# Human pancreatic ductal adenocarcinoma: microdissected acinar, neoplastic and stromal regions [1-172 of 1727]

Formalin-fixed tissue from patients who had operable pancreatic ductal adenocarcinoma and no treatment before surgery was microdissected into four region types. These were histologically healthy acinar parenchyma, neoplastic parenchyma, and the stroma surrounding each. Acinar cells make and secrete the digestive enzymes of the pancreas. The tumour arises from ductal-type epithelium embedded in a dense fibrotic stroma.

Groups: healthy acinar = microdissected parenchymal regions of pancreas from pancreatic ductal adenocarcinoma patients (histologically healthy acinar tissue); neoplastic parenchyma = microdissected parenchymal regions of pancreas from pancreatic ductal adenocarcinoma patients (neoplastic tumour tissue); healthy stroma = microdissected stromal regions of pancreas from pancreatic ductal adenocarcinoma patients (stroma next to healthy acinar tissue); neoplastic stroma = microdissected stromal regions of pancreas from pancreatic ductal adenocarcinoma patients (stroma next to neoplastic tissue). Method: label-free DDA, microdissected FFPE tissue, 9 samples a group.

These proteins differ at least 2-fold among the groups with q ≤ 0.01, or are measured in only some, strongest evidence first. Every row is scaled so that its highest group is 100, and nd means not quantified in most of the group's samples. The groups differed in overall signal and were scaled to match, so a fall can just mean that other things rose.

| Gene name | Protein id | Name | healthy acinar | neoplastic parenchyma | healthy stroma | neoplastic stroma |
| --- | --- | --- | --- | --- | --- | --- |
| CTRB1 | P17538 | Chymotrypsinogen B | 100 | <1 | 15 | 3 |
| CLPS | P04118 | Colipase | 100 | <1 | 11 | 4 |
| POSTN | Q15063 | Periostin | 2 | 2 | 86 | 100 |
| AMY2A | P04746 | Pancreatic alpha-amylase | 100 | 1 | 12 | 5 |
| CPA1 | P15085 | Carboxypeptidase A1 | 100 | 1 | 19 | 3 |
| CEL | P19835 | Bile salt-activated lipase | 100 | 2 | 10 | 4 |
| CELA3A | P09093 | Chymotrypsin-like elastase family member 3A | 100 | <1 | 14 | 3 |
| PNLIP | P16233 | Pancreatic triacylglycerol lipase | 100 | 2 | 12 | 3 |
| PLA2G1B | P04054 | Phospholipase A2 | 100 | <1 | 13 | 3 |
| CTRB2 | Q6GPI1 | Chymotrypsinogen B2 | 100 | <1 | 11 | 2 |
| REG1A | P05451 | Lithostathine-1-alpha | 100 | 1 | 15 | 3 |
| CPB1 | P15086 | Carboxypeptidase B | 100 | 2 | 19 | 2 |
| CELA3B | P08861 | Chymotrypsin-like elastase family member 3B | 100 | 2 | 16 | 4 |
| PDIA2 | Q13087 | Protein disulfide-isomerase A2 | 100 | 2 | 31 | 13 |
| PRSS3 | P35030 | Trypsin-3 | 100 | 2 | 8 | 4 |
| PRSS2 | P07478 | Trypsin-2 | 100 | 4 | 20 | 4 |
| LGALS4 | P56470 | Galectin-4 | 11 | 100 | 5 | 8 |
| COL6A1 | P12109 | Collagen alpha-1(VI) chain | 27 | 4 | 90 | 100 |
| PRELP | P51888 | Prolargin | 5 | 4 | 47 | 100 |
| CTRL | P40313 | Chymotrypsin-like protease CTRL-1 | 100 | 2 | 17 | 6 |
| ERP27 | Q96DN0 | Endoplasmic reticulum resident protein 27 | 100 | 3 | 27 | 7 |
| LUM | P51884 | Lumican | 10 | 7 | 69 | 100 |
| COL6A2 | P12110 | Collagen alpha-2(VI) chain | 24 | 5 | 83 | 100 |
| COL8A1 | P27658 | Collagen alpha-1(VIII) chain | 1 | 4 | 89 | 100 |
| AGR2 | O95994 | Anterior gradient protein 2 homolog | 4 | 100 | 7 | 11 |
| SEC61A1 | P61619 | Protein transport protein Sec61 subunit alpha isoform 1 | 100 | 5 | 17 | 5 |
| SERPINF1 | P36955 | Pigment epithelium-derived factor | 7 | 9 | 68 | 100 |
| GP2 | P55259 | Pancreatic secretory granule membrane major glycoprotein GP2 | 100 | 4 | 51 | 23 |
| BGN | P21810 | Biglycan | 7 | 9 | 67 | 100 |
| SRSF9 | Q13242 | Serine/arginine-rich splicing factor 9 | 9 | 100 | 4 | 5 |
| FBXO2 | Q9UK22 | F-box only protein 2 | 100 | 2 | 12 | 14 |
| RPL7L1 | Q6DKI1 | Ribosomal protein uL30-like | 100 | 5 | 13 | 3 |
| FBLN2 | P98095 | Fibulin-2 | 8 | 7 | 73 | 100 |
| ANXA10 | Q9UJ72 | Annexin A10 | 2 | 100 | 11 | 13 |
| OGN | P20774 | Mimecan | 15 | 5 | 84 | 100 |
| S100P | P25815 | Protein S100-P | 1 | 100 | 4 | 4 |
| POFUT2 | Q9Y2G5 | GDP-fucose protein O-fucosyltransferase 2 | 100 | 4 | 15 | 14 |
| SYCN | Q0VAF6 | Syncollin | 100 | 3 | 10 | 4 |
| AMY2B | P19961 | Alpha-amylase 2B | 100 | 3 | 11 | 6 |
| FBLN5 | Q9UBX5 | Fibulin-5 | 7 | 4 | 100 | 81 |
| COL6A3 | P12111 | Collagen alpha-3(VI) chain | 27 | 8 | 91 | 100 |
| ZNF207 | O43670 | BUB3-interacting and GLEBS motif-containing protein ZNF207 | 100 | 5 | 3 | 3 |
| VIM | P08670 | Vimentin | 31 | 7 | 100 | 96 |
| A2M | P01023 | Alpha-2-macroglobulin | 18 | 8 | 100 | 87 |
| TIMP3 | P35625 | Metalloproteinase inhibitor 3 | 22 | 4 | 96 | 100 |
| ASPN | Q9BXN1 | Asporin | 9 | 6 | 55 | 100 |
| VCAN | P13611 | Versican core protein | 9 | 10 | 55 | 100 |
| EDC3 | Q96F86 | Enhancer of mRNA-decapping protein 3 | 2 | 1 | 97 | 100 |
| ECHDC3 | Q96DC8 | Enoyl-CoA hydratase domain-containing protein 3, mitochondrial | 100 | 3 | 18 | 7 |
| GRPEL1 | Q9HAV7 | GrpE protein homolog 1, mitochondrial | 100 | 8 | 6 | 4 |
| PRUNE2 | Q8WUY3 | Protein prune homolog 2 | 4 | 4 | 100 | 89 |
| FBLN1 | P23142 | Fibulin-1 | 9 | 8 | 60 | 100 |
| GATM | P50440 | Glycine amidinotransferase, mitochondrial | 100 | 5 | 31 | 32 |
| CDCP1 | Q9H5V8 | CUB domain-containing protein 1 | 5 | 24 | 99 | 100 |
| C1S | P09871 | Complement C1s subcomponent | 9 | 16 | 70 | 100 |
| GSTA2 | P09210 | Glutathione S-transferase A2 | 100 | 8 | 18 | 7 |
| DCN | P07585 | Decorin | 14 | 13 | 100 | 98 |
| F13A1 | P00488 | Coagulation factor XIII A chain | 16 | 13 | 100 | 93 |
| ACAT1 | P24752 | Acetyl-CoA acetyltransferase, mitochondrial | 100 | 9 | 21 | 13 |
| CTRC | Q99895 | Chymotrypsin-C | 100 | 2 | 24 | 5 |
| SELENOP | P49908 | Selenoprotein P | 5 | 3 | 73 | 100 |
| FN1 | P02751 | Fibronectin | 7 | 11 | 46 | 100 |
| COL1A2 | P08123 | Collagen alpha-2(I) chain | 9 | 6 | 99 | 100 |
| CKMT1A | P12532 | Creatine kinase U-type, mitochondrial | 6 | 100 | 4 | 10 |
| DPT | Q07507 | Dermatopontin | 10 | 5 | 100 | 82 |
| PNLIPRP2 | P54317 | Pancreatic lipase-related protein 2 | 100 | 5 | 18 | 7 |
| PSAT1 | Q9Y617 | Phosphoserine aminotransferase | 100 | 9 | 32 | 8 |
| DPYSL3 | Q14195 | Dihydropyrimidinase-related protein 3 | 13 | 12 | 73 | 100 |
| CELA2A | P08217 | Chymotrypsin-like elastase family member 2A | 100 | 7 | 24 | 14 |
| GNMT | Q14749 | Glycine N-methyltransferase | 100 | 5 | 30 | 31 |
| TGFBI | Q15582 | Transforming growth factor-beta-induced protein ig-h3 | 15 | 12 | 61 | 100 |
| COL1A1 | P02452 | Collagen alpha-1(I) chain | 5 | 6 | 100 | 63 |
| S100A9 | P06702 | Protein S100-A9 | 7 | 12 | 41 | 100 |
| MYH10 | P35580 | Myosin-10 | 19 | 13 | 100 | 71 |
| CUX1 | Q13948 | Protein CASP | 100 | 15 | 18 | 4 |
| NIBAN1 | Q9BZQ8 | Protein Niban 1 | 100 | 13 | 39 | 24 |
| COL10A1 | Q03692 | Collagen alpha-1(X) chain | 41 | 3 | 37 | 100 |
| REG1B | P48304 | Lithostathine-1-beta | 100 | 4 | 25 | 17 |
| CELA2B | P08218 | Chymotrypsin-like elastase family member 2B | 100 | 5 | 30 | 18 |
| C1QC | P02747 | Complement C1q subcomponent subunit C | 8 | 7 | 66 | 100 |
| EFEMP1 | Q12805 | EGF-containing fibulin-like extracellular matrix protein 1 | 7 | 14 | 75 | 100 |
| FBN1 | P35555 | Fibrillin-1 | 8 | 7 | 64 | 100 |
| COMP | P49747 | Cartilage oligomeric matrix protein | 6 | 5 | 33 | 100 |
| CDH11 | P55287 | Cadherin-11 | 10 | 4 | 67 | 100 |
| AHNAK2 | Q8IVF2 | Protein AHNAK2 | 2 | 2 | 100 | 33 |
| COL14A1 | Q05707 | Collagen alpha-1(XIV) chain | 15 | 10 | 100 | 100 |
| C3 | P01024 | Complement C3 | 23 | 16 | 100 | 83 |
| AMPD3 | Q01432 | AMP deaminase 3 | 2 | 3 | 100 | 71 |
| FLNC | Q14315 | Filamin-C | 11 | 9 | 53 | 100 |
| IMUP | Q9GZP8 | Immortalization up-regulated protein | <1 | 100 | 24 | 25 |
| YTHDF2 | Q9Y5A9 | YTH domain-containing family protein 2 | 100 | 6 | 20 | 3 |
| GPNMB | Q14956 | Transmembrane glycoprotein NMB | 22 | 9 | 100 | 59 |
| MFAP4 | P55083 | Microfibril-associated glycoprotein 4 | 6 | 10 | 94 | 100 |
| CLEC3B | P05452 | Tetranectin | 13 | 8 | 100 | 100 |
| ANXA6 | P08133 | Annexin A6 | 43 | 12 | 93 | 100 |
| MOXD1 | Q6UVY6 | DBH-like monooxygenase protein 1 | 8 | 13 | 100 | 77 |
| PNLIPRP1 | P54315 | Inactive pancreatic lipase-related protein 1 | 100 | 4 | 13 | 11 |
| FKBP11 | Q9NYL4 | Peptidyl-prolyl cis-trans isomerase FKBP11 | 100 | 14 | 24 | 19 |
| GPX3 | P22352 | Glutathione peroxidase 3 | 6 | 6 | 68 | 100 |
| YWHAH | Q04917 | 14-3-3 protein eta | 10 | 8 | 100 | 97 |
| KLK1 | P06870 | Kallikrein-1 | 100 | 8 | 25 | 10 |
| S100A6 | P06703 | Protein S100-A6 | 5 | 100 | 12 | 20 |
| TSPAN8 | P19075 | Tetraspanin-8 | 1 | 100 | 2 | 6 |
| MLPH | Q9BV36 | Melanophilin | 7 | 100 | 13 | 16 |
| MMRN1 | Q13201 | Multimerin-1 | <1 | 15 | nd | 100 |
| LAMB2 | P55268 | Laminin subunit beta-2 | 6 | 3 | 100 | 54 |
| IGHA1 | P01876 | Immunoglobulin heavy constant alpha 1 | 11 | 15 | 65 | 100 |
| SPARC | P09486 | SPARC | 13 | 9 | 70 | 100 |
| EPDR1 | Q9UM22 | Mammalian ependymin-related protein 1 | 4 | 8 | 100 | 86 |
| FBP1 | P09467 | Fructose-1,6-bisphosphatase 1 | 12 | 10 | 81 | 100 |
| C1R | P00736 | Complement C1r subcomponent | 13 | 22 | 72 | 100 |
| XPO7 | Q9UIA9 | Exportin-7 | 100 | 12 | 27 | 15 |
| ITIH2 | P19823 | Inter-alpha-trypsin inhibitor heavy chain H2 | 16 | 12 | 74 | 100 |
| IGKV2-40 | A0A087WW87 | Immunoglobulin kappa variable 2-40 | 13 | 8 | 55 | 100 |
| FGB | P02675 | Fibrinogen beta chain | 8 | 8 | 100 | 51 |
| COL5A2 | P05997 | Collagen alpha-2(V) chain | 10 | 9 | 98 | 100 |
| KRT7 | P08729 | Keratin, type II cytoskeletal 7 | 13 | 100 | 10 | 17 |
| NME1 | P15531 | Nucleoside diphosphate kinase A | 11 | 100 | 8 | 6 |
| AEBP1 | Q8IUX7 | Adipocyte enhancer-binding protein 1 | 9 | 9 | 82 | 100 |
| RARS2 | Q5T160 | Probable arginine--tRNA ligase, mitochondrial | 100 | 8 | 14 | 5 |
| MUC6 | Q6W4X9 | Mucin-6 | 3 | 100 | 6 | 8 |
| HSP90B2P | Q58FF3 | Putative endoplasmin-like protein | 5 | 3 | 33 | 100 |
| ADH1B | P00325 | All-trans-retinol dehydrogenase [NAD(+)] ADH1B | 41 | 6 | 100 | 14 |
| MTMR14 | Q8NCE2 | Phosphatidylinositol-3,5-bisphosphate 3-phosphatase MTMR14 | 11 | 4 | 100 | 86 |
| KRT8 | P05787 | Keratin, type II cytoskeletal 8 | 67 | 100 | 14 | 14 |
| ABHD11 | Q8NFV4 | sn-1-specific diacylglycerol lipase ABHD11 | 64 | 100 | 12 | 11 |
| COL4A2 | P08572 | Collagen alpha-2(IV) chain | 84 | 7 | 72 | 100 |
| ALPL | P05186 | Alkaline phosphatase, tissue-nonspecific isozyme | 2 | 2 | 100 | 71 |
| MFAP5 | Q13361 | Microfibrillar-associated protein 5 | 11 | 8 | 54 | 100 |
| CYP2S1 | Q96SQ9 | Cytochrome P450 2S1 | 10 | 100 | 9 | 13 |
| LGALS1 | P09382 | Galectin-1 | 14 | 16 | 52 | 100 |
| CD81 | P60033 | CD81 antigen | 59 | 8 | 96 | 100 |
| THBS2 | P35442 | Thrombospondin-2 | 6 | 5 | 12 | 100 |
| ACTG2 | P63267 | Actin, gamma-enteric smooth muscle | 8 | 13 | 57 | 100 |
| SEC23B | Q15437 | Protein transport protein Sec23B | 100 | 22 | 21 | 17 |
| HAAO | P46952 | 3-hydroxyanthranilate 3,4-dioxygenase | 100 | 3 | 15 | 9 |
| KCTD14 | Q9BQ13 | BTB/POZ domain-containing protein KCTD14 | 100 | 26 | 22 | 8 |
| PTCD3 | Q96EY7 | Small ribosomal subunit protein mS39 | 100 | 16 | 19 | 19 |
| DDAH2 | O95865 | Putative hydrolase DDAH2 | 31 | 11 | 100 | 87 |
| C1QTNF5 | Q9BXJ0 | Complement C1q tumor necrosis factor-related protein 5 | 9 | 14 | 37 | 100 |
| MRPL28 | Q13084 | Large ribosomal subunit protein bL28m | 100 | 7 | 7 | 6 |
| CFH | P08603 | Complement factor H | 16 | 24 | 76 | 100 |
| IGHV4-59 | P01825 | Immunoglobulin heavy variable 4-59 | 10 | 13 | 81 | 100 |
| SEC11C | Q9BY50 | Signal peptidase complex catalytic subunit SEC11C | 100 | 7 | 20 | 21 |
| OMD | Q99983 | Osteomodulin | 5 | 12 | 70 | 100 |
| ELN | P15502 | Elastin | 10 | 13 | 100 | 82 |
| CFHR1 | Q03591 | Complement factor H-related protein 1 | 21 | 11 | 92 | 100 |
| SPINK1 | P00995 | Serine protease inhibitor Kazal-type 1 | 100 | 15 | 17 | 6 |
| ITIH1 | P19827 | Inter-alpha-trypsin inhibitor heavy chain H1 | 15 | 14 | 88 | 100 |
| C4A | P0C0L4 | Complement C4-A | 30 | 8 | 90 | 100 |
| GTF3C4 | Q9UKN8 | General transcription factor 3C polypeptide 4 | 18 | 7 | 75 | 100 |
| PCOLCE | Q15113 | Procollagen C-endopeptidase enhancer 1 | 10 | 11 | 83 | 100 |
| CSRP2 | Q16527 | Cysteine and glycine-rich protein 2 | 11 | 8 | 86 | 100 |
| FGA | P02671 | Fibrinogen alpha chain | 11 | 8 | 100 | 35 |
| PALLD | Q8WX93 | Palladin | 12 | 11 | 82 | 100 |
| PDCD4 | Q53EL6 | Programmed cell death protein 4 | 100 | 20 | 25 | 14 |
| HPX | P02790 | Hemopexin | 28 | 14 | 76 | 100 |
| LTBP1 | Q14766 | Latent-transforming growth factor beta-binding protein 1 | 17 | 6 | 45 | 100 |
| C4B | P0C0L5 | Complement C4-B | 32 | 23 | 90 | 100 |
| GLIPR2 | Q9H4G4 | Golgi-associated plant pathogenesis-related protein 1 | 30 | 13 | 93 | 100 |
| CALD1 | Q05682 | Caldesmon | 14 | 12 | 74 | 100 |
| SLPI | P03973 | Antileukoproteinase | 6 | 33 | 69 | 100 |
| NAP1L4 | Q99733 | Nucleosome assembly protein 1-like 4 | 17 | 10 | 91 | 100 |
| ACTA1 | P68133 | Actin, alpha skeletal muscle | 15 | 21 | 76 | 100 |
| TAGLN | Q01995 | Transgelin | 10 | 19 | 92 | 100 |
| HRG | P04196 | Histidine-rich glycoprotein | 100 | 10 | 73 | 44 |
| MUC5B | Q9HC84 | Mucin-5B | 6 | 100 | 22 | 24 |
| TPSAB1 | Q15661 | Tryptase alpha/beta-1 | 32 | 10 | 100 | 99 |
| PON1 | P27169 | Serum paraoxonase/arylesterase 1 | 100 | 5 | 66 | 35 |
| LDLRAP1 | Q5SW96 | Low density lipoprotein receptor adapter protein 1 | 8 | 6 | 100 | 60 |
| DAB2 | P98082 | Disabled homolog 2 | 48 | 12 | 100 | 69 |
| P0DOX5 | P0DOX5 | Immunoglobulin gamma-1 heavy chain | 16 | 15 | 100 | 82 |

Digestive enzymes and zymogens peak sharply in healthy acinar regions and are low in neoplastic parenchyma. These include chymotrypsinogens, amylase, colipase, lipases, carboxypeptidases and trypsins. Extracellular matrix proteins such as periostin, lumican, biglycan, prolargin and collagens VI and VIII peak in the stroma, mostly next to tumour, while AGR2, galectin-4 and trefoil factor 3 peak in neoplastic parenchyma, as expected of mucin-producing ductal tumour epithelium. The healthy regions come from cancer-bearing pancreas, and stroma also carries plasma proteins such as kininogen-1.